Title: Protein levels in visceral white fat of mice on a control or high-fat diet, grouped by inflammatory response

Male C57BL/6 mice were kept on a low-fat control diet (10% of calories from fat) or switched at six weeks of age to a high-fat diet (60% of calories from fat) for eight weeks, and their visceral white adipose tissue was profiled. The high-fat-fed mice were split into those showing the expected inflammatory response in this fat depot and low responders with little adipose inflammation. Healthy fat expansion is thought to depend on recruiting new adipocytes rather than only enlarging existing ones, and the low responders were proposed to do more of the former.

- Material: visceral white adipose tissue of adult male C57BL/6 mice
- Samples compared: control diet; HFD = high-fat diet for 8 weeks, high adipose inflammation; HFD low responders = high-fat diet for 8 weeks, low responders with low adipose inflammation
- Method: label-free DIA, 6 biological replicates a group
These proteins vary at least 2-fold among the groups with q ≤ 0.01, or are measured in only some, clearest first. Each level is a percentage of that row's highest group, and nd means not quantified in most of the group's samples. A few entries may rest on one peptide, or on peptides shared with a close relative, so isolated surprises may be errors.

gene	accession	protein	control diet	HFD	HFD low responders
Cc2d1a	Q8K1A6	Coiled-coil and C2 domain-containing protein 1A	100	13	9
Gsta4	P24472	Glutathione S-transferase A4	100	13	38
Mrc2	Q64449	C-type mannose receptor 2	18	100	72
Acly	Q91V92	ATP-citrate synthase	100	20	24
Mest	Q07646	Mesoderm-specific transcript protein	24	85	100
Dok2	O70469	Docking protein 2	8	100	81
Cryab	P23927	Alpha-crystallin B chain	22	99	100
Prps1	Q9D7G0	Ribose-phosphate pyrophosphokinase 1	23	100	56
Hsd11b1	P50172	11-beta-hydroxysteroid dehydrogenase 1	100	20	26
Thbd	P15306	Thrombomodulin	100	14	29
Synpo2	Q91YE8	Synaptopodin-2	22	100	72
Acaca	Q5SWU9	Acetyl-CoA carboxylase 1	100	26	34
Aacs	Q9D2R0	Acetoacetyl-CoA synthetase	100	26	38
Inmt	P40936	Indolethylamine N-methyltransferase	100	21	18
Dclk1	Q9JLM8	Serine/threonine-protein kinase DCLK1	29	100	64
Tbxas1	P36423	Thromboxane-A synthase	15	100	62
Gpd2	Q64521	Glycerol-3-phosphate dehydrogenase, mitochondrial	100	31	38
Sfxn1	Q99JR1	Sideroflexin-1	100	33	47
Tst	P52196	Thiosulfate sulfurtransferase	100	23	30
Pld3	O35405	5'-3' exonuclease PLD3	23	100	50
Fcgr3	P08508	Low affinity immunoglobulin gamma Fc region receptor III	16	100	23
Lgals3	P16110	Galectin-3	18	100	42
Rab3a	P63011	Ras-related protein Rab-3A	100	69	17
Cyp2e1	Q05421	Cytochrome P450 2E1	100	19	46
Paqr9	Q6TCG2	Membrane progesterone receptor epsilon	29	100	94
Thrsp	Q62264	Thyroid hormone-inducible hepatic protein	100	24	44
Maob	Q8BW75	Amine oxidase [flavin-containing] B	100	35	48
Acot2	Q9QYR9	Acyl-coenzyme A thioesterase 2, mitochondrial	100	38	25
Sqor	Q9R112	Sulfide:quinone oxidoreductase, mitochondrial	100	38	54
Rrm2b	Q6PEE3	Ribonucleoside-diphosphate reductase subunit M2 B	100	22	55
Pde2a	Q922S4	cGMP-dependent 3',5'-cyclic phosphodiesterase	36	100	90
Septin9	Q80UG5	Septin-9	42	100	94
Lbp	Q61805	Lipopolysaccharide-binding protein	25	98	100
Gsta3	P30115	Glutathione S-transferase A3	100	26	56
Fahd2a	Q3TC72	Oxaloacetate tautomerase Fahd2a, mitochondrial	100	39	62
Hmgcs1	Q8JZK9	Hydroxymethylglutaryl-CoA synthase, cytoplasmic	34	100	75
Pnpla2	Q8BJ56	Patatin-like phospholipase domain-containing protein 2	100	39	42
Ces1d	Q8VCT4	Carboxylesterase 1D	100	28	45
Adissp	Q9D1K7	Adipose-secreted signaling protein	100	33	49
Ripk3	Q9QZL0	Receptor-interacting serine/threonine-protein kinase 3	31	100	75
Dpyd	Q8CHR6	Dihydropyrimidine dehydrogenase [NADP(+)]	100	27	45
Chdh	Q8BJ64	Choline dehydrogenase, mitochondrial	100	28	42
Gstt1	Q64471	Glutathione S-transferase theta-1	100	35	49
Ces1f	Q91WU0	Carboxylesterase 1F	100	31	43
Retn	Q99P87	Resistin	100	27	60
Acacb	E9Q4Z2	Acetyl-CoA carboxylase 2	100	34	43
Aldh2	P47738	Aldehyde dehydrogenase, mitochondrial	100	48	57
Kdm1a	Q6ZQ88	Lysine-specific histone demethylase 1A	100	29	80
Fam114a1	Q9D281	Protein Noxp20	35	96	100
Mogat1	Q91ZV4	2-acylglycerol O-acyltransferase 1	100	26	39
Lcp1	Q61233	Plastin-2	28	100	59
Retnla	Q9EP95	Resistin-like alpha	29	50	100
Ivd	Q9JHI5	Isovaleryl-CoA dehydrogenase, mitochondrial	100	39	50
Itgb2	P11835	Integrin beta-2	31	100	56
Slc10a1	O08705	Hepatic sodium/bile acid cotransporter	100	37	51
Stmn1	P54227	Stathmin	28	100	68
Map1a	Q9QYR6	Microtubule-associated protein 1A	31	65	100
Krt19	P19001	Keratin, type I cytoskeletal 19	100	28	37
Cstb	Q62426	Cystatin-B	41	100	66
Vav3	Q9R0C8	Guanine nucleotide exchange factor VAV3	30	100	72
Suox	Q8R086	Sulfite oxidase, mitochondrial	100	32	54
Apoa4	P06728	Apolipoprotein A-IV	38	81	100
Sdr39u1	Q5M8N4	Epimerase family protein SDR39U1	100	36	54
Pck1	Q9Z2V4	Phosphoenolpyruvate carboxykinase, cytosolic [GTP]	100	31	67
Pltp	P55065	Phospholipid transfer protein	43	100	79
Sdcbp	O08992	Syntenin-1	30	100	66
Eepd1	Q3TGW2	Endonuclease/exonuclease/phosphatase family domain-containing protein 1	100	33	51
Alad	P10518	Delta-aminolevulinic acid dehydratase	100	42	55
Gcat	O88986	2-amino-3-ketobutyrate coenzyme A ligase, mitochondrial	100	33	44
Cidec	P56198	Lipid transferase CIDEC	35	68	100
Lss	Q8BLN5	Lanosterol synthase	33	100	63
Fasn	P19096	Fatty acid synthase	100	39	45
Fmo1	P50285	Flavin-containing monooxygenase 1	100	37	46
Sort1	Q6PHU5	Sortilin	100	44	59
Cotl1	Q9CQI6	Coactosin-like protein	35	100	57
Mpdz	Q8VBX6	Multiple PDZ domain protein	40	75	100
Hfe	P70387	Hereditary hemochromatosis protein homolog	34	100	96
Arhgef2	Q60875	Rho guanine nucleotide exchange factor 2	36	100	79
Ndufs4	Q9CXZ1	NADH dehydrogenase [ubiquinone] iron-sulfur protein 4, mitochondrial	100	45	47
Por	P37040	NADPH--cytochrome P450 reductase	100	47	62
Aoc3	O70423	Amine oxidase [copper-containing] 3	100	39	52
Ltc4s	Q60860	Leukotriene C4 synthase	38	100	88
Aamdc	Q8R0P4	Mth938 domain-containing protein	100	47	63
Hk2	O08528	Hexokinase-2	100	52	46
Cers4	Q9D6J1	Ceramide synthase 4	36	90	100
Mecp2	Q9Z2D6	Methyl-CpG-binding protein 2	100	36	40
Gstt3	Q99L20	Glutathione S-transferase theta-3	100	39	59
Hsd17b8	P50171	(3R)-3-hydroxyacyl-CoA dehydrogenase	100	50	58
Casp1	P29452	Caspase-1	40	100	55
Ephx1	Q9D379	Epoxide hydrolase 1	41	100	90
Gnb2	P62880	Guanine nucleotide-binding protein G(I)/G(S)/G(T) subunit beta-2	100	45	47
Selenbp1	P17563	Methanethiol oxidase	100	45	67
B4galt7	Q8R087	Beta-1,4-galactosyltransferase 7	49	98	100
Smim1	P0C8K7	Small integral membrane protein 1	100	39	40
Mt-Cyb	P00158	Cytochrome b	100	40	51
Negr1	Q80Z24	Neuronal growth regulator 1	100	49	40
Myo7a	P97479	Unconventional myosin-VIIa	100	56	42
Pygm	Q9WUB3	Glycogen phosphorylase, muscle form	100	44	69
Fmo2	Q8K2I3	Dimethylaniline monooxygenase [N-oxide-forming] 2	100	43	62
Palld	Q9ET54	Palladin	48	97	100
Suclg2	Q9Z2I8	Succinate--CoA ligase [GDP-forming] subunit beta, mitochondrial	100	43	61
Gys2	Q8VCB3	Glycogen [starch] synthase, liver	44	94	100
Ndufa3	Q9CQ91	NADH dehydrogenase [ubiquinone] 1 alpha subcomplex subunit 3	100	44	71
Serpinh1	P19324	Serpin H1	44	99	100
Atp2b1	G5E829	Plasma membrane calcium-transporting ATPase 1	100	44	53
Pi4k2a	Q2TBE6	Phosphatidylinositol 4-kinase type 2-alpha	43	100	66
Elmo2	Q8BHL5	Engulfment and cell motility protein 2	49	100	74
Asns	Q61024	Asparagine synthetase [glutamine-hydrolyzing]	100	47	63
Palm	Q9Z0P4	Paralemmin-1	100	44	67
Pygb	Q8CI94	Glycogen phosphorylase, brain form	100	43	72
Slc2a4	P14142	Solute carrier family 2, facilitated glucose transporter member 4	100	44	55
Vnn1	Q9Z0K8	Pantetheinase	100	46	50
Tkt	P40142	Transketolase	100	55	46
Atpaf1	Q811I0	ATP synthase mitochondrial F1 complex assembly factor 1	47	66	100
Steap4	Q923B6	Metalloreductase STEAP4	100	46	62
Ctsd	P18242	Cathepsin D	48	100	79
Sdhc	Q9CZB0	Succinate dehydrogenase cytochrome b560 subunit, mitochondrial	100	48	48
Lpgat1	Q91YX5	Acyl-CoA:lysophosphatidylglycerol acyltransferase 1	50	95	100
Gsto1	O09131	Glutathione S-transferase omega-1	47	86	100
Plod1	Q9R0E2	Procollagen-lysine,2-oxoglutarate 5-dioxygenase 1	49	100	77
Ndufb4	Q9CQC7	NADH dehydrogenase [ubiquinone] 1 beta subcomplex subunit 4	100	48	66
Icam1	P13597	Intercellular adhesion molecule 1	100	84	49
Ctsz	Q9WUU7	Cathepsin Z	49	100	62
Aldh1a1	P24549	Aldehyde dehydrogenase 1A1	100	49	80

Enzymes of de novo lipogenesis (Acly, Acaca, Aacs, Thrsp) are highest on the control diet, as expected when dietary fat suppresses fatty-acid synthesis, while Mest and Cidec, which track fat-cell enlargement, rise in both high-fat groups. Immune-cell proteins such as Fcgr3 and Lgals3 peak in the inflamed high-fat group and stay lower in the low responders. This is whole tissue, so part of these differences reflects changing numbers of macrophages and other stromal cells rather than changes within adipocytes.